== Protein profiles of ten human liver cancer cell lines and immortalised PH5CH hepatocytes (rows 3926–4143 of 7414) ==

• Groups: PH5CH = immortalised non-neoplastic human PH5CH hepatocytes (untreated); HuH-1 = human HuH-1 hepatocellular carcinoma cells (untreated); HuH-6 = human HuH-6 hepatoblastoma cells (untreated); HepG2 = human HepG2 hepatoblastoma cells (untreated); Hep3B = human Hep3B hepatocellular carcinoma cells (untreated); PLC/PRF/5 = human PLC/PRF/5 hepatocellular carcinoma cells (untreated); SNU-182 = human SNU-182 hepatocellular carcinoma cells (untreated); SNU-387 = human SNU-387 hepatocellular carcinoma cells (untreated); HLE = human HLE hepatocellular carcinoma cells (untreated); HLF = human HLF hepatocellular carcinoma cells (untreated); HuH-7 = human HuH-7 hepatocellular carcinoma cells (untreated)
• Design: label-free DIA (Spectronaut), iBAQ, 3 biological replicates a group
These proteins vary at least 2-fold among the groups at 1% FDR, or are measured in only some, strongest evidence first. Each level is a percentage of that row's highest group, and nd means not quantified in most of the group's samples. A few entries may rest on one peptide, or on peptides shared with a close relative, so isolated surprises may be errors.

gene,name,PH5CH,HuH-1,HuH-6,HepG2,Hep3B,PLC/PRF/5,SNU-182,SNU-387,HLE,HLF,HuH-7
GLMP,Glycosylated lysosomal membrane protein,nd,39,43,16,43,100,nd,nd,nd,29,34
FNTA,Protein farnesyltransferase/geranylgeranyltransferase type-1 subunit alpha,54,53,51,89,82,100,54,48,34,30,78
USP15,Ubiquitin carboxyl-terminal hydrolase 15,34,100,59,31,34,74,35,31,88,58,41
BBS2,BBSome complex member BBS2,35,nd,6,18,5,9,71,83,91,100,7
SLC19A2,Thiamine transporter 1,nd,48,30,46,95,18,nd,nd,34,13,100
FNBP1,Formin-binding protein 1,100,44,87,40,38,47,29,51,21,22,70
ASF1B,Histone chaperone ASF1B,57,85,57,46,59,56,18,41,46,44,100
GPR180,Integral membrane protein GPR180,16,38,14,nd,nd,100,40,93,6,24,9
RAB3GAP2,Rab3 GTPase-activating protein non-catalytic subunit,53,44,46,48,91,81,100,81,25,38,70
NDUFS2,"NADH dehydrogenase [ubiquinone] iron-sulfur protein 2, mitochondrial",26,77,43,100,49,72,37,28,42,46,43
EXOC6B,Exocyst complex component 6B,32,18,36,49,36,32,89,100,57,33,62
AK5,Adenylate kinase isoenzyme 5,69,77,46,39,45,21,85,100,68,37,39
PRKCZ,Protein kinase C zeta type,30,nd,100,31,87,28,39,nd,30,18,nd
PHYHD1,Phytanoyl-CoA dioxygenase domain-containing protein 1,nd,nd,100,74,nd,nd,nd,nd,13,nd,54
NDUFA4,Cytochrome c oxidase subunit NDUFA4,49,46,77,100,53,85,64,41,31,29,52
NGRN,Neugrin,78,37,76,92,62,100,12,17,37,42,14
DHX29,ATP-dependent RNA helicase DHX29,51,87,63,41,30,95,43,91,100,80,56
TMED4,Transmembrane emp24 domain-containing protein 4,40,32,100,81,69,90,96,68,48,61,44
TSPAN8,Tetraspanin-8,nd,100,nd,nd,10,58,nd,11,nd,nd,nd
GALNT2,Polypeptide N-acetylgalactosaminyltransferase 2,42,25,32,33,31,77,70,71,60,100,31
FTSJ3,pre-rRNA 2'-O-ribose RNA methyltransferase FTSJ3,51,65,47,91,48,81,36,34,100,96,56
CALB2,Calretinin,nd,nd,nd,nd,nd,10,nd,100,nd,nd,nd
NDUFA7,NADH dehydrogenase [ubiquinone] 1 alpha subcomplex subunit 7,23,33,36,100,15,64,41,28,22,24,48
CIAO3,Cytosolic iron-sulfur assembly component 3,92,55,28,44,15,37,nd,92,100,85,24
COPS7A,COP9 signalosome complex subunit 7a,100,68,40,39,28,83,89,85,90,78,75
MAPK14,Mitogen-activated protein kinase 14,68,74,67,77,100,43,34,96,60,50,50
PICK1,PRKCA-binding protein,10,nd,100,12,87,20,25,nd,24,34,33
MELK,Maternal embryonic leucine zipper kinase,89,59,88,22,91,41,21,95,45,56,100
PHC1,Polyhomeotic-like protein 1,17,nd,16,13,13,22,15,nd,100,69,nd
MAP2K6,Dual specificity mitogen-activated protein kinase kinase 6,38,80,46,78,57,71,57,17,67,100,48
IL17RA,Interleukin-17 receptor A,67,16,100,24,42,49,37,66,37,39,66
DCAF8,DDB1- and CUL4-associated factor 8,18,100,41,47,43,55,54,17,83,56,36
SHROOM3,Protein Shroom3,100,57,8,nd,34,17,63,nd,nd,nd,15
LPCAT3,Lysophospholipid acyltransferase 5,27,30,100,90,84,78,18,44,55,55,48
PBX2,Pre-B-cell leukemia transcription factor 2,29,21,41,57,100,20,51,16,51,57,42
RRAGC,Ras-related GTP-binding protein C,54,44,98,31,38,79,59,89,76,100,33
SACM1L,Phosphatidylinositol-3-phosphatase SAC1,33,84,62,56,31,91,85,61,71,54,100
WDHD1,WD repeat and HMG-box DNA-binding protein 1,100,82,46,44,40,57,44,32,65,64,43
ATG9A,Autophagy-related protein 9A,31,41,18,58,40,43,22,100,20,46,20
PLCB1,"1-phosphatidylinositol 4,5-bisphosphate phosphodiesterase beta-1",12,24,68,100,80,34,20,9,16,54,61
LRRC59,Leucine-rich repeat-containing protein 59,45,59,45,61,35,49,38,100,40,32,41
KLHL42,Kelch-like protein 42,66,24,36,39,21,19,90,100,95,96,46
CCDC117,Coiled-coil domain-containing protein 117,81,18,62,67,100,21,13,27,23,25,82
ZNF384,Zinc finger protein 384,81,87,70,47,71,45,20,32,100,60,44
PPP5C,Serine/threonine-protein phosphatase 5,62,56,34,51,80,83,91,58,100,99,79
KIAA2013,Uncharacterized protein KIAA2013,42,100,69,95,36,84,92,73,19,35,74
STAU2,Double-stranded RNA-binding protein Staufen homolog 2,100,43,70,49,76,45,47,33,55,55,83
GMFB,Glia maturation factor beta,36,100,37,24,52,53,43,74,41,30,45
POLDIP3,Polymerase delta-interacting protein 3,68,46,76,91,100,34,50,81,51,45,67
BCL2L13,Bcl-2-like protein 13,32,33,57,19,35,35,59,44,21,38,100
NHS,Actin remodeling regulator NHS,42,8,68,14,22,nd,62,53,100,64,27
DDRGK1,DDRGK domain-containing protein 1,35,58,44,76,52,98,56,100,53,58,71
SALL1,Sal-like protein 1,6,25,100,22,37,nd,6,nd,nd,nd,54
LYSMD2,LysM and putative peptidoglycan-binding domain-containing protein 2,47,38,nd,nd,nd,13,9,71,100,43,nd
DPH2,2-(3-amino-3-carboxypropyl)histidine synthase subunit 2,41,100,59,35,22,23,22,40,48,36,35
H4C1,Histone H4,84,55,46,60,53,37,35,100,48,50,58
LSS,Lanosterol synthase,60,35,66,46,68,92,58,89,51,59,100
SLC12A9,Solute carrier family 12 member 9,41,25,28,40,29,32,49,100,29,29,31
OTUB1,Ubiquitin thioesterase OTUB1,56,65,60,78,81,100,84,36,67,69,47
KIDINS220,Kinase D-interacting substrate of 220 kDa,49,33,42,48,37,52,100,19,60,64,40
KDSR,3-ketodihydrosphingosine reductase,80,8,35,83,14,36,72,100,22,36,9
SIVA1,Apoptosis regulatory protein Siva,100,nd,41,26,5,nd,nd,71,27,49,nd
RFC4,Replication factor C subunit 4,94,68,54,50,100,50,42,45,79,81,58
DGUOK,"Deoxyguanosine kinase, mitochondrial",19,54,51,100,95,99,99,36,70,67,91
DPAGT1,UDP-N-acetylglucosamine--dolichyl-phosphate N-acetylglucosaminephosphotransferase,nd,37,27,37,18,100,10,24,24,46,24
CSK,Tyrosine-protein kinase CSK,63,96,52,58,100,67,41,40,42,46,68
ATP6V1H,V-type proton ATPase subunit H,91,33,84,100,43,94,62,60,62,58,86
CLCN3,H(+)/Cl(-) exchange transporter 3,51,16,15,31,10,40,nd,50,100,86,46
ADARB1,Double-stranded RNA-specific editase 1,79,nd,16,47,34,nd,100,12,nd,nd,33
NASP,Nuclear autoantigenic sperm protein,100,33,79,53,63,25,32,61,88,59,51
UBOX5,RING finger protein 37,60,12,100,23,29,nd,50,43,69,58,65
BMP1,Bone morphogenetic protein 1,15,nd,12,14,15,nd,40,100,11,5,11
TMEM37,Voltage-dependent calcium channel gamma-like subunit,nd,10,nd,11,17,nd,nd,nd,nd,nd,100
DNAJB11,DnaJ homolog subfamily B member 11,52,51,80,87,88,98,86,61,36,42,100
MITD1,MIT domain-containing protein 1,66,72,33,30,13,100,33,34,40,38,41
DDX18,ATP-dependent RNA helicase DDX18,54,92,77,98,33,100,64,31,55,53,57
RCCD1,RCC1 domain-containing protein 1,35,44,70,58,21,42,29,14,100,81,30
SHFL,Shiftless antiviral inhibitor of ribosomal frameshifting protein,23,19,nd,47,37,100,nd,55,19,22,35
YIPF6,Protein YIPF6,31,48,28,43,32,100,81,80,31,36,50
LZTR1,Leucine-zipper-like transcriptional regulator 1,8,15,6,11,20,16,100,13,38,38,23
PDCD5,Programmed cell death protein 5,73,53,21,29,47,46,80,70,100,73,67
RIPK1,Receptor-interacting serine/threonine-protein kinase 1,70,53,36,38,79,90,72,80,88,100,39
MCOLN1,Mucolipin-1,100,nd,18,nd,49,nd,41,22,26,21,44
VPS25,Vacuolar protein-sorting-associated protein 25,33,52,42,52,17,100,62,41,35,56,57
TP53BP1,TP53-binding protein 1,100,36,28,31,26,39,67,55,73,51,34
DLK1,Protein delta homolog 1,nd,nd,nd,100,26,nd,nd,nd,nd,nd,96
GALNS,N-acetylgalactosamine-6-sulfatase,84,74,81,61,13,47,47,72,31,53,100
PCF11,Pre-mRNA cleavage complex 2 protein Pcf11,48,66,100,57,84,76,25,63,68,65,100
RFC2,Replication factor C subunit 2,100,70,61,51,97,62,45,47,94,100,48
PYCR3,Pyrroline-5-carboxylate reductase 3,69,83,65,24,60,35,75,33,100,65,68
FCSK,L-fucose kinase,58,97,56,100,86,64,47,9,19,17,97
AARS2,"Alanine--tRNA ligase, mitochondrial",55,66,37,100,86,61,75,66,63,67,56
DDX49,Probable ATP-dependent RNA helicase DDX49,48,76,52,85,44,100,47,27,44,51,50
FABP5,Fatty acid-binding protein 5,32,36,14,32,37,67,18,43,100,32,87
WDR1,WD repeat-containing protein 1,58,30,42,43,63,84,58,60,69,100,78
DR1,Protein Dr1,64,25,20,21,33,21,28,100,60,36,23
IMP3,U3 small nucleolar ribonucleoprotein protein IMP3,35,67,53,100,55,63,45,29,64,62,45
MRTO4,mRNA turnover protein 4 homolog,64,75,91,73,46,81,46,40,99,100,53
COG1,Conserved oligomeric Golgi complex subunit 1,54,45,45,100,36,99,79,93,35,42,61
SCLY,Selenocysteine lyase,31,42,37,100,68,38,36,35,20,22,42
C6orf47,Uncharacterized protein C6orf47,67,38,16,14,51,100,30,96,44,94,71
STX4,Syntaxin-4,42,30,16,29,30,32,74,100,45,29,39
STAT2,Signal transducer and activator of transcription 2,26,40,34,38,45,54,82,100,43,54,34
TMEM68,DGAT1/2-independent enzyme synthesizing storage lipids,26,50,48,33,21,24,100,27,16,13,68
FBN2,Fibrillin-2,nd,6,nd,nd,39,nd,100,nd,nd,nd,nd
AP3B1,AP-3 complex subunit beta-1,34,56,35,53,35,59,53,100,47,49,62
CCDC50,Coiled-coil domain-containing protein 50,51,50,39,29,100,61,92,61,58,66,68
EIPR1,EARP and GARP complex-interacting protein 1,40,77,36,100,62,92,83,48,54,61,41
DIS3,Exosome complex exonuclease RRP44,85,64,72,73,24,97,92,53,33,59,100
DARS1,"Aspartate--tRNA ligase, cytoplasmic",41,68,81,100,92,98,87,93,74,72,81
ESD,S-formylglutathione hydrolase,29,45,31,56,25,34,64,38,100,79,41
SESTD1,SEC14 domain and spectrin repeat-containing protein 1,12,31,60,72,100,65,49,19,21,35,63
BCS1L,Mitochondrial chaperone BCS1,48,92,55,89,45,19,42,46,61,100,41
PGGHG,Protein-glucosylgalactosylhydroxylysine glucosidase,8,nd,24,17,100,nd,31,nd,nd,nd,8
ATP6V1B1,"V-type proton ATPase subunit B, kidney isoform",74,26,39,75,46,71,36,73,80,48,100
SRP9,Signal recognition particle 9 kDa protein,59,76,39,60,100,64,74,44,46,47,55
SLC12A4,Solute carrier family 12 member 4,36,23,74,86,21,34,53,51,40,73,100
HAAO,"3-hydroxyanthranilate 3,4-dioxygenase",nd,42,63,100,35,nd,nd,nd,nd,nd,39
NECTIN1,Nectin-1,18,76,nd,61,14,18,24,100,nd,nd,28
SLCO2B1,Solute carrier organic anion transporter family member 2B1,nd,65,100,50,nd,14,nd,nd,nd,nd,15
RNASEH2A,Ribonuclease H2 subunit A,73,54,73,43,31,70,77,92,100,85,66
C19orf12,Protein C19orf12,13,64,nd,53,69,51,72,100,50,86,30
NEO1,Neogenin,nd,28,100,58,5,51,57,nd,41,15,65
MCMBP,Mini-chromosome maintenance complex-binding protein,94,65,47,40,45,45,28,46,100,62,34
SDC4,Syndecan-4,21,36,27,64,50,33,21,79,30,43,100
OARD1,ADP-ribose glycohydrolase OARD1,39,32,79,73,73,100,68,32,60,65,45
FYTTD1,UAP56-interacting factor,81,43,20,24,23,53,100,97,39,36,35
SLC7A2,Cationic amino acid transporter 2,7,nd,20,40,28,14,nd,nd,8,nd,100
DHX33,ATP-dependent RNA helicase DHX33,50,100,59,72,22,30,37,25,81,42,38
INO80C,INO80 complex subunit C,54,71,56,81,33,48,24,31,92,100,44
RNH1,Ribonuclease inhibitor,53,73,39,48,49,63,53,100,95,85,35
VPS26C,Vacuolar protein sorting-associated protein 26C,56,22,48,nd,7,15,53,100,11,63,26
VPS35,Vacuolar protein sorting-associated protein 35,61,65,37,66,45,76,69,95,100,86,52
ZNHIT2,Zinc finger HIT domain-containing protein 2,100,92,40,31,79,42,33,39,82,84,40
MT-ND5,NADH-ubiquinone oxidoreductase chain 5,22,31,27,100,22,35,18,57,26,30,24
ATP5MJ,"ATP synthase F(0) complex subunit j, mitochondrial",29,72,43,100,40,66,55,18,38,52,59
SLC39A7,Zinc transporter SLC39A7,41,31,30,73,70,90,43,100,43,42,46
ALDH1L2,Mitochondrial 10-formyltetrahydrofolate dehydrogenase,nd,19,100,31,nd,17,7,30,nd,nd,25
DYNC1LI2,Cytoplasmic dynein 1 light intermediate chain 2,78,73,38,96,45,81,100,87,56,64,55
ZNF609,Zinc finger protein 609,77,45,47,33,100,52,45,15,55,68,27
SMG6,Telomerase-binding protein EST1A,95,100,84,72,20,36,18,48,80,90,51
CDC25C,M-phase inducer phosphatase 3,100,50,77,21,85,36,74,39,96,94,94
CLTC,Clathrin heavy chain 1,47,61,33,54,58,100,60,93,60,66,57
NOL11,Nucleolar protein 11,52,72,86,100,43,76,38,33,65,76,45
YAF2,YY1-associated factor 2,28,38,37,33,27,100,7,18,24,27,23
PDE6D,"Retinal rod rhodopsin-sensitive cGMP 3',5'-cyclic phosphodiesterase subunit delta",98,32,25,36,67,61,86,99,55,100,67
WASF2,Actin-binding protein WASF2,33,77,31,26,23,34,20,100,42,35,29
TMEM237,Transmembrane protein 237,50,25,28,26,48,40,97,19,73,53,100
COMMD1,COMM domain-containing protein 1,39,10,89,30,29,55,57,100,54,76,57
ATP11C,Phospholipid-transporting ATPase IG,72,100,nd,66,36,16,100,63,51,40,nd
GDPD3,Lysophospholipase D GDPD3,nd,nd,nd,100,7,nd,nd,nd,nd,nd,nd
VAMP3,Vesicle-associated membrane protein 3,35,25,27,21,17,37,24,100,47,26,25
THOC6,THO complex subunit 6,47,100,45,68,65,50,28,60,69,70,56
PAAF1,Proteasomal ATPase-associated factor 1,24,30,66,80,33,51,100,84,63,43,38
TACO1,Translational activator of cytochrome c oxidase 1,41,100,35,85,49,67,47,26,45,45,30
RTN3,Reticulon-3,94,59,35,32,86,100,43,83,77,93,43
FAM91A1,Protein FAM91A1,54,100,39,41,45,50,83,35,38,34,48
NDUFB7,NADH dehydrogenase [ubiquinone] 1 beta subcomplex subunit 7,20,53,41,100,20,53,19,23,34,32,26
GFRA1,GDNF family receptor alpha-1,100,nd,nd,nd,nd,nd,40,nd,4,nd,nd
TRMT1,tRNA (guanine(26)-N(2))-dimethyltransferase,56,70,43,86,76,64,100,36,66,63,61
FLYWCH1,FLYWCH-type zinc finger-containing protein 1,61,21,39,46,17,73,100,49,74,68,52
MRPL46,Large ribosomal subunit protein mL46,41,65,76,100,49,57,38,36,38,39,53
ABCB10,"ATP-binding cassette sub-family B member 10, mitochondrial",36,100,52,68,100,59,24,24,33,60,58
BRAT1,Integrator complex assembly factor BRAT1,97,35,65,57,100,68,53,78,100,96,75
HMGA1,High mobility group protein HMG-I/HMG-Y,92,75,39,64,39,76,47,67,82,100,16
TPT1,Translationally-controlled tumor protein,100,55,75,44,30,54,54,92,58,54,83
MCEE,"Methylmalonyl-CoA epimerase, mitochondrial",23,13,16,100,28,35,23,93,12,16,53
SCP2,Sterol carrier protein 2,59,52,54,43,62,90,43,100,39,35,61
IGFBP4,Insulin-like growth factor-binding protein 4,78,15,15,40,nd,20,100,58,45,35,13
METTL1,tRNA (guanine-N(7)-)-methyltransferase,53,100,54,77,62,86,36,31,61,66,61
ZFC3H1,Zinc finger C3H1 domain-containing protein,66,32,73,24,20,77,68,54,100,68,51
LDB1,LIM domain-binding protein 1,36,41,100,19,38,18,86,54,64,58,49
HUS1,Checkpoint protein HUS1,61,39,37,14,100,34,44,84,38,27,79
UBAP2,Ubiquitin-associated protein 2,54,48,71,36,52,100,40,41,36,37,46
ZNF93,Zinc finger protein 93,nd,25,41,nd,28,nd,2,nd,15,nd,100
DSG2,Desmoglein-2,43,35,96,100,85,4,76,72,81,5,45
INF2,Inverted formin-2,53,44,28,22,54,42,68,100,13,31,28
C11orf98,Uncharacterized protein C11orf98,64,64,76,58,45,72,48,23,100,81,43
GTPBP6,Putative GTP-binding protein 6,21,27,54,100,20,24,17,47,25,34,32
UQCRQ,Cytochrome b-c1 complex subunit 8,55,100,56,91,27,52,85,36,67,57,57
NUDT14,Uridine diphosphate glucose pyrophosphatase NUDT14,38,4,100,nd,27,63,47,35,7,24,nd
SIPA1,Signal-induced proliferation-associated protein 1,100,33,42,32,87,35,41,84,83,89,35
CCM2,Cerebral cavernous malformations 2 protein,40,12,16,6,29,13,23,100,18,19,9
MINDY2,Ubiquitin carboxyl-terminal hydrolase MINDY-2,22,11,47,49,nd,35,62,100,nd,25,25
HCCS,Holocytochrome c-type synthase,63,35,54,39,36,100,49,49,69,56,97
MSH2,DNA mismatch repair protein Msh2,80,70,85,75,60,100,93,59,96,100,41
NSUN5,28S rRNA (cytosine-C(5))-methyltransferase,47,79,100,71,46,38,48,46,48,45,43
ACAD9,"Complex I assembly factor ACAD9, mitochondrial",55,75,74,59,81,58,55,100,32,39,81
TMCO3,Transmembrane and coiled-coil domain-containing protein 3,14,17,23,13,19,51,89,100,nd,13,49
HOGA1,"4-hydroxy-2-oxoglutarate aldolase, mitochondrial",11,nd,5,57,7,50,nd,nd,100,9,nd
ZBTB7A,Zinc finger and BTB domain-containing protein 7A,57,55,nd,18,40,31,nd,100,74,55,14
GRSF1,G-rich sequence factor 1,92,87,92,64,100,75,80,37,48,56,68
SPCS2,Signal peptidase complex subunit 2,43,50,59,76,57,100,31,76,68,60,71
CUL5,Cullin-5,38,51,46,68,34,48,100,49,55,50,45
TSPYL2,Testis-specific Y-encoded-like protein 2,34,18,15,34,97,100,12,nd,72,24,36
PNKD,Probable thioesterase PNKD,22,50,15,79,53,100,41,nd,7,28,29
IBA57,"Iron-sulfur cluster assembly factor IBA57, mitochondrial",45,57,43,100,50,46,43,46,37,49,26
MTA3,Metastasis-associated protein MTA3,61,54,100,65,68,40,88,33,54,59,66
NAB2,NGFI-A-binding protein 2,56,33,82,46,40,54,45,21,100,85,46
VLDLR,Very low-density lipoprotein receptor,15,26,3,5,5,nd,100,nd,65,26,6
ELMOD2,ELMO domain-containing protein 2,29,33,30,67,63,79,59,26,45,60,100
PNO1,RNA-binding protein PNO1,76,61,76,98,36,47,71,32,80,100,52
PPAT,Amidophosphoribosyltransferase,85,68,63,96,98,51,80,34,100,88,75
VAPA,Vesicle-associated membrane protein-associated protein A,49,89,61,46,33,70,89,100,49,62,67
SNIP1,Smad nuclear-interacting protein 1,88,78,80,100,54,83,81,17,63,80,38
CDA,Cytidine deaminase,8,26,8,13,nd,100,91,23,nd,nd,nd
CRTC2,CREB-regulated transcription coactivator 2,55,88,13,41,45,40,68,62,55,100,85
ZNF217,Zinc finger protein 217,88,91,100,76,30,41,30,19,85,70,58
ALG1,Chitobiosyldiphosphodolichol beta-mannosyltransferase,33,32,100,77,26,50,36,43,38,45,30
SNX29,Sorting nexin-29,45,nd,6,14,10,nd,100,21,17,25,nd
STT3A,Dolichyl-diphosphooligosaccharide--protein glycosyltransferase subunit STT3A,33,65,63,95,72,100,64,66,48,50,70
ERG28,Ergosterol biosynthetic protein 28 homolog,53,14,40,37,100,60,26,44,15,12,53
PYROXD1,Pyridine nucleotide-disulfide oxidoreductase domain-containing protein 1,37,29,100,6,38,16,nd,19,35,25,26
FIGN,Fidgetin,nd,30,29,43,55,12,45,10,15,17,100
SWAP70,Switch-associated protein 70,79,55,50,27,57,80,42,70,64,100,38
PANK3,Pantothenate kinase 3,37,37,63,23,33,42,43,28,75,66,100
SUMO2,Small ubiquitin-related modifier 2,67,26,24,34,72,35,61,100,46,41,61
UBQLN1,Ubiquilin-1,63,28,23,20,47,15,30,100,46,23,40